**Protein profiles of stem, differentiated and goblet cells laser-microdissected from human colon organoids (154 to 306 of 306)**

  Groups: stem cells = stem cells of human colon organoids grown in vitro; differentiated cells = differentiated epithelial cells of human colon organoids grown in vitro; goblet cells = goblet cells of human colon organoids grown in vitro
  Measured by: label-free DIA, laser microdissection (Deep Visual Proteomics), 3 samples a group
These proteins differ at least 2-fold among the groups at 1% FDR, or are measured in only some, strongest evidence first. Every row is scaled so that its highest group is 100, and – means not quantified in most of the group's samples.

  SORBS2 Sorbin and SH3 domain-containing protein 2 | stem cells = 91, differentiated cells = 43, goblet cells = 100
  KLC4 Kinesin light chain 4 | stem cells = 47, differentiated cells = 100, goblet cells = 65
  IMPA1 Inositol monophosphatase 1 | stem cells = 40, differentiated cells = 100, goblet cells = 54
  PACSIN3 Protein kinase C and casein kinase substrate in neurons protein 3 | stem cells = 100, differentiated cells = 39, goblet cells = 83
  CRYL1 Lambda-crystallin homolog | stem cells = 47, differentiated cells = 100, goblet cells = 64
  SPAG9 C-Jun-amino-terminal kinase-interacting protein 4 | stem cells = 46, differentiated cells = 100, goblet cells = 66
  LCK Tyrosine-protein kinase Lck | stem cells = 100, differentiated cells = 34, goblet cells = 55
  CCL24 C-C motif chemokine 24 | stem cells = 54, differentiated cells = 29, goblet cells = 100
  GALM Galactose mutarotase | stem cells = 36, differentiated cells = 100, goblet cells = 56
  CDK6 Cyclin-dependent kinase 6 | stem cells = 100, differentiated cells = 38, goblet cells = 71
  LIMA1 LIM domain and actin-binding protein 1 | stem cells = 46, differentiated cells = 100, goblet cells = 64
  MYO1D Unconventional myosin-Id | stem cells = 43, differentiated cells = 100, goblet cells = 58
  MNX1 Motor neuron and pancreas homeobox protein 1 | stem cells = 100, differentiated cells = 33, goblet cells = 82
  FAM114A1 Protein NOXP20 | stem cells = 43, differentiated cells = 100, goblet cells = 72
  COPZ2 Coatomer subunit zeta-2 | stem cells = 100, differentiated cells = 36, goblet cells = 73
  CYSTM1 Cysteine-rich and transmembrane domain-containing protein 1 | stem cells = 46, differentiated cells = 100, goblet cells = 71
  CAPN9 Calpain-9 | stem cells = 41, differentiated cells = 96, goblet cells = 100
  HLA-B HLA class I histocompatibility antigen, B alpha chain | stem cells = 47, differentiated cells = 100, goblet cells = 70
  PLS1 Plastin-1 | stem cells = 45, differentiated cells = 100, goblet cells = 68
  AKR1D1 Aldo-keto reductase family 1 member D1 | stem cells = 37, differentiated cells = 100, goblet cells = 52
  PRXL2A Peroxiredoxin-like 2A | stem cells = 42, differentiated cells = 100, goblet cells = 61
  GCNT3 Beta-1,3-galactosyl-O-glycosyl-glycoprotein beta-1,6-N-acetylglucosaminyltransferase 3 | stem cells = 34, differentiated cells = 100, goblet cells = 62
  AGPAT2 1-acyl-sn-glycerol-3-phosphate acyltransferase beta | stem cells = 46, differentiated cells = 100, goblet cells = 58
  P4HB Protein disulfide-isomerase | stem cells = 49, differentiated cells = 100, goblet cells = 74
  PLCB4 1-phosphatidylinositol 4,5-bisphosphate phosphodiesterase beta-4 | stem cells = 100, differentiated cells = 48, goblet cells = 77
  STMN1 Stathmin | stem cells = 100, differentiated cells = 49, goblet cells = 77
  APPL2 DCC-interacting protein 13-beta | stem cells = 46, differentiated cells = 100, goblet cells = 69
  IGFBP2 Insulin-like growth factor-binding protein 2 | stem cells = 44, differentiated cells = 52, goblet cells = 100
  CALML4 Calmodulin-like protein 4 | stem cells = 44, differentiated cells = 100, goblet cells = 62
  ERG28 Ergosterol biosynthetic protein 28 homolog | stem cells = 48, differentiated cells = 100, goblet cells = 66
  LGALS4 Galectin-4 | stem cells = 47, differentiated cells = 100, goblet cells = 75
  AOC1 Diamine oxidase [copper-containing] | stem cells = 45, differentiated cells = 100, goblet cells = 82
  DHRS11 Dehydrogenase/reductase SDR family member 11 | stem cells = 43, differentiated cells = 100, goblet cells = 56
  LRRFIP2 Leucine-rich repeat flightless-interacting protein 2 | stem cells = 43, differentiated cells = 100, goblet cells = 55
  BPNT1 3'(2'),5'-bisphosphate nucleotidase 1 | stem cells = 49, differentiated cells = 100, goblet cells = 63
  B2M Beta-2-microglobulin | stem cells = 47, differentiated cells = 100, goblet cells = 93
  GALNT3 Polypeptide N-acetylgalactosaminyltransferase 3 | stem cells = 45, differentiated cells = 100, goblet cells = 69
  HOXB9 Homeobox protein Hox-B9 | stem cells = 100, differentiated cells = 43, goblet cells = 65
  PFKP ATP-dependent 6-phosphofructokinase, platelet type | stem cells = 45, differentiated cells = 100, goblet cells = 66
  TPMT Thiopurine S-methyltransferase | stem cells = 49, differentiated cells = 100, goblet cells = 61
  SLC67A1 Solute carrier family 67 member A1 | stem cells = 34, differentiated cells = 100, goblet cells = 56
  GAN Gigaxonin | stem cells = 47, differentiated cells = 100, goblet cells = 67
  MYEF2 Myelin expression factor 2 | stem cells = 100, differentiated cells = 38, goblet cells = 67
  ANXA4 Annexin A4 | stem cells = 47, differentiated cells = 100, goblet cells = 67
  DNM2 Dynamin-2 | stem cells = 50, differentiated cells = 100, goblet cells = 70
  LSS Lanosterol synthase | stem cells = 45, differentiated cells = 100, goblet cells = 70
  XDH Xanthine dehydrogenase/oxidase | stem cells = 44, differentiated cells = 100, goblet cells = 55
  MCRIP1 Mapk-regulated corepressor-interacting protein 1 | stem cells = 100, differentiated cells = 46, goblet cells = 81
  SOD3 Extracellular superoxide dismutase [Cu-Zn] | stem cells = 100, differentiated cells = 42, goblet cells = 91
  PTK2B Protein-tyrosine kinase 2-beta | stem cells = 39, differentiated cells = 100, goblet cells = 60
  KIF16B Kinesin-like protein KIF16B | stem cells = 45, differentiated cells = 100, goblet cells = 66
  RRM1 Ribonucleoside-diphosphate reductase large subunit | stem cells = 100, differentiated cells = 47, goblet cells = 79
  HK2 Hexokinase-2 | stem cells = 49, differentiated cells = 100, goblet cells = 64
  SCD Stearoyl-CoA desaturase | stem cells = 42, differentiated cells = 100, goblet cells = 52
  NOG Noggin | stem cells = 100, differentiated cells = 34, goblet cells = 61
  FLNA Filamin-A | stem cells = 100, differentiated cells = 41, goblet cells = 74
  ASF1A Histone chaperone ASF1A | stem cells = 100, differentiated cells = 46, goblet cells = 68
  RIN2 Ras and Rab interactor 2 | stem cells = 43, differentiated cells = 100, goblet cells = 64
  ZNF219 Zinc finger protein 219 | stem cells = 100, differentiated cells = 43, goblet cells = 80
  POLA2 DNA polymerase alpha subunit B | stem cells = 100, differentiated cells = 48, goblet cells = 71
  MYO1A Unconventional myosin-Ia | stem cells = 48, differentiated cells = 100, goblet cells = 55
  PDE8A High affinity cAMP-specific and IBMX-insensitive 3',5'-cyclic phosphodiesterase 8A | stem cells = 44, differentiated cells = 100, goblet cells = 55
  EFNA1 Ephrin-A1 | stem cells = 41, differentiated cells = 100, goblet cells = 76
  PMM1 Phosphomannomutase 1 | stem cells = 42, differentiated cells = 100, goblet cells = 53
  LMCD1 LIM and cysteine-rich domains protein 1 | stem cells = 100, differentiated cells = 43, goblet cells = 84
  DNMT1 DNA (cytosine-5)-methyltransferase 1 | stem cells = 100, differentiated cells = 43, goblet cells = 68
  EPB41L4B Band 4.1-like protein 4B | stem cells = 47, differentiated cells = 100, goblet cells = 66
  QPRT Nicotinate-nucleotide pyrophosphorylase [carboxylating] | stem cells = 48, differentiated cells = 100, goblet cells = 67
  ARHGDIB Rho GDP-dissociation inhibitor 2 | stem cells = 36, differentiated cells = 79, goblet cells = 100
  SLC27A2 Long-chain fatty acid transport protein 2 | stem cells = 49, differentiated cells = 100, goblet cells = 71
  TPRN Taperin | stem cells = 49, differentiated cells = 100, goblet cells = 75
  PNKD Probable thioesterase PNKD | stem cells = 47, differentiated cells = 100, goblet cells = 66
  UHRF1 E3 ubiquitin-protein ligase UHRF1 | stem cells = 100, differentiated cells = 37, goblet cells = 68
  SMARCA1 SWI/SNF-related matrix-associated actin-dependent regulator of chromatin subfamily A member 1 | stem cells = 100, differentiated cells = 47, goblet cells = 70
  PRSS8 Prostasin | stem cells = 44, differentiated cells = 100, goblet cells = 70
  HSD17B12 Very-long-chain 3-oxoacyl-CoA reductase | stem cells = 48, differentiated cells = 100, goblet cells = 64
  ALDH1B1 Aldehyde dehydrogenase X, mitochondrial | stem cells = 100, differentiated cells = 50, goblet cells = 87
  KLK10 Kallikrein-10 | stem cells = 45, differentiated cells = 81, goblet cells = 100
  GPA33 Cell surface A33 antigen | stem cells = 43, differentiated cells = 100, goblet cells = 70
  RPH3A Rabphilin-3A | stem cells = 45, differentiated cells = 100, goblet cells = 65
  GINS4 DNA replication complex GINS protein SLD5 | stem cells = 100, differentiated cells = 47, goblet cells = 70
  BLVRB Flavin reductase (NADPH) | stem cells = 44, differentiated cells = 100, goblet cells = 74
  PTK6 Protein-tyrosine kinase 6 | stem cells = 43, differentiated cells = 100, goblet cells = 61
  LPXN Leupaxin | stem cells = 100, differentiated cells = –, goblet cells = 45
  CIB1 Calcium and integrin-binding protein 1 | stem cells = 48, differentiated cells = 100, goblet cells = 70
  SH3BGRL3 SH3 domain-binding glutamic acid-rich-like protein 3 | stem cells = 49, differentiated cells = 100, goblet cells = 71
  CLIC6 Chloride intracellular channel protein 6 | stem cells = 100, differentiated cells = 45, goblet cells = 76
  HSD11B2 11-beta-hydroxysteroid dehydrogenase type 2 | stem cells = 46, differentiated cells = 100, goblet cells = 86
  TSC22D1 TSC22 domain family protein 1 | stem cells = 100, differentiated cells = 49, goblet cells = 68
  SPINT1 Kunitz-type protease inhibitor 1 | stem cells = 41, differentiated cells = 100, goblet cells = 57
  ALDOA Fructose-bisphosphate aldolase A | stem cells = 49, differentiated cells = 100, goblet cells = 70
  ROR1 Inactive tyrosine-protein kinase transmembrane receptor ROR1 | stem cells = 100, differentiated cells = 42, goblet cells = 58
  NUP210 Nuclear pore membrane glycoprotein 210 | stem cells = 100, differentiated cells = 50, goblet cells = 65
  OAF Out at first protein homolog | stem cells = 39, differentiated cells = 80, goblet cells = 100
  PYROXD1 Pyridine nucleotide-disulfide oxidoreductase domain-containing protein 1 | stem cells = 45, differentiated cells = 100, goblet cells = 56
  RMND5A E3 ubiquitin-protein transferase RMND5A | stem cells = 48, differentiated cells = 100, goblet cells = 63
  VWA2 von Willebrand factor A domain-containing protein 2 | stem cells = 100, differentiated cells = 46, goblet cells = 75
  MAPK3 Mitogen-activated protein kinase 3 | stem cells = 48, differentiated cells = 100, goblet cells = 75
  TMC5 Transmembrane channel-like protein 5 | stem cells = 49, differentiated cells = 100, goblet cells = 82
  LDLR Low-density lipoprotein receptor | stem cells = 40, differentiated cells = 100, goblet cells = 53
  AKR1C2 Aldo-keto reductase family 1 member C2 | stem cells = 41, differentiated cells = 100, goblet cells = 53
  S100A6 Protein S100-A6 | stem cells = 48, differentiated cells = 100, goblet cells = 78
  GAB1 GRB2-associated-binding protein 1 | stem cells = 44, differentiated cells = 100, goblet cells = 58
  CDH3 Cadherin-3 | stem cells = 100, differentiated cells = 49, goblet cells = 82
  BUD23 18S rRNA (guanine-N(7))-methyltransferase | stem cells = 100, differentiated cells = 47, goblet cells = 74
  SCGN Secretagogin | stem cells = 65, differentiated cells = 40, goblet cells = 100
  RGS3 Regulator of G-protein signaling 3 | stem cells = 40, differentiated cells = 100, goblet cells = 65
  GMPR GMP reductase 1 | stem cells = 100, differentiated cells = 44, goblet cells = 92
  ITM2C Integral membrane protein 2C | stem cells = 48, differentiated cells = 100, goblet cells = 67
  TUBB2A Tubulin beta-2A chain | stem cells = 100, differentiated cells = 42, goblet cells = 48
  RARRES1 Retinoic acid receptor responder protein 1 | stem cells = 48, differentiated cells = 66, goblet cells = 100
  CADM4 Cell adhesion molecule 4 | stem cells = 100, differentiated cells = 50, goblet cells = 67
  ACSF2 Medium-chain acyl-CoA ligase ACSF2, mitochondrial | stem cells = 44, differentiated cells = 100, goblet cells = 51
  OPTN Optineurin | stem cells = 49, differentiated cells = 100, goblet cells = 59
  RP2 Protein XRP2 | stem cells = 50, differentiated cells = 100, goblet cells = 72
  HNF4A Hepatocyte nuclear factor 4-alpha | stem cells = 49, differentiated cells = 100, goblet cells = 57
  FAM3D Protein FAM3D | stem cells = 45, differentiated cells = 85, goblet cells = 100
  HMGCS1 Hydroxymethylglutaryl-CoA synthase, cytoplasmic | stem cells = 50, differentiated cells = 100, goblet cells = 65
  MINDY1 Ubiquitin carboxyl-terminal hydrolase MINDY-1 | stem cells = 49, differentiated cells = 100, goblet cells = 67
  GLUL Glutamine synthetase | stem cells = 100, differentiated cells = 49, goblet cells = 81
  S100A14 Protein S100-A14 | stem cells = 46, differentiated cells = 100, goblet cells = 55
  HMGN2 Non-histone chromosomal protein HMG-17 | stem cells = 100, differentiated cells = 43, goblet cells = 66
  IDI1 Isopentenyl-diphosphate Delta-isomerase 1 | stem cells = 49, differentiated cells = 100, goblet cells = 66
  CDHR5 Cadherin-related family member 5 | stem cells = 49, differentiated cells = 100, goblet cells = 48
  HLA-G HLA class I histocompatibility antigen, alpha chain G | stem cells = 47, differentiated cells = 100, goblet cells = 68
  LGALS3BP Galectin-3-binding protein | stem cells = 48, differentiated cells = 48, goblet cells = 100
  ABHD3 Phospholipase ABHD3 | stem cells = 48, differentiated cells = 100, goblet cells = 60
  MLPH Melanophilin | stem cells = 45, differentiated cells = 93, goblet cells = 100
  A1CF APOBEC1 complementation factor | stem cells = 43, differentiated cells = 100, goblet cells = 64
  ME1 NADP-dependent malic enzyme | stem cells = 46, differentiated cells = 100, goblet cells = 72
  BAIAP2 BAR/IMD domain-containing adapter protein 2 | stem cells = 100, differentiated cells = 50, goblet cells = 89
  AHCYL2 Adenosylhomocysteinase 3 | stem cells = 48, differentiated cells = 100, goblet cells = 66
  ASRGL1 Isoaspartyl peptidase/L-asparaginase | stem cells = 100, differentiated cells = 48, goblet cells = 81
  PIGR Polymeric immunoglobulin receptor | stem cells = 46, differentiated cells = 99, goblet cells = 100
  GDAP1 Ganglioside-induced differentiation-associated protein 1 | stem cells = 100, differentiated cells = 48, goblet cells = 57
  PTDSS1 Phosphatidylserine synthase 1 | stem cells = 100, differentiated cells = 48, goblet cells = 71
  CYP2J2 Cytochrome P450 2J2 | stem cells = 100, differentiated cells = 48, goblet cells = 89
  TRUB1 Pseudouridylate synthase TRUB1 | stem cells = 100, differentiated cells = 50, goblet cells = 81
  FMO5 Flavin-containing monooxygenase 5 | stem cells = 50, differentiated cells = 100, goblet cells = 63
  FDX1 Adrenodoxin, mitochondrial | stem cells = 46, differentiated cells = 100, goblet cells = 78
  SLC44A4 Choline transporter-like protein 4 | stem cells = 47, differentiated cells = 100, goblet cells = 82
  VILL Villin-like protein | stem cells = 50, differentiated cells = 100, goblet cells = 85
  ALOX5 Polyunsaturated fatty acid 5-lipoxygenase | stem cells = 48, differentiated cells = 100, goblet cells = 55
  P2RX4 P2X purinoceptor 4 | stem cells = 46, differentiated cells = 100, goblet cells = 75
  MFAP4 Microfibril-associated glycoprotein 4 | stem cells = 50, differentiated cells = 100, goblet cells = 70
  KRI1 Protein KRI1 homolog | stem cells = 100, differentiated cells = 48, goblet cells = 68
  RASAL1 RasGAP-activating-like protein 1 | stem cells = 100, differentiated cells = 50, goblet cells = 76
  MME Neprilysin | stem cells = 100, differentiated cells = 49, goblet cells = 90
  B3GNT6 Acetylgalactosaminyl-O-glycosyl-glycoprotein beta-1,3-N-acetylglucosaminyltransferase | stem cells = 50, differentiated cells = 82, goblet cells = 100
  KIF23 Kinesin-like protein KIF23 | stem cells = 67, differentiated cells = 50, goblet cells = 100
  PCMTD2 Protein-L-isoaspartate O-methyltransferase domain-containing protein 2 | stem cells = 100, differentiated cells = 89, goblet cells = 49
  SPC24 Kinetochore protein Spc24 | stem cells = 100, differentiated cells = 49, goblet cells = 76
  CCDC86 Coiled-coil domain-containing protein 86 | stem cells = 100, differentiated cells = 49, goblet cells = 66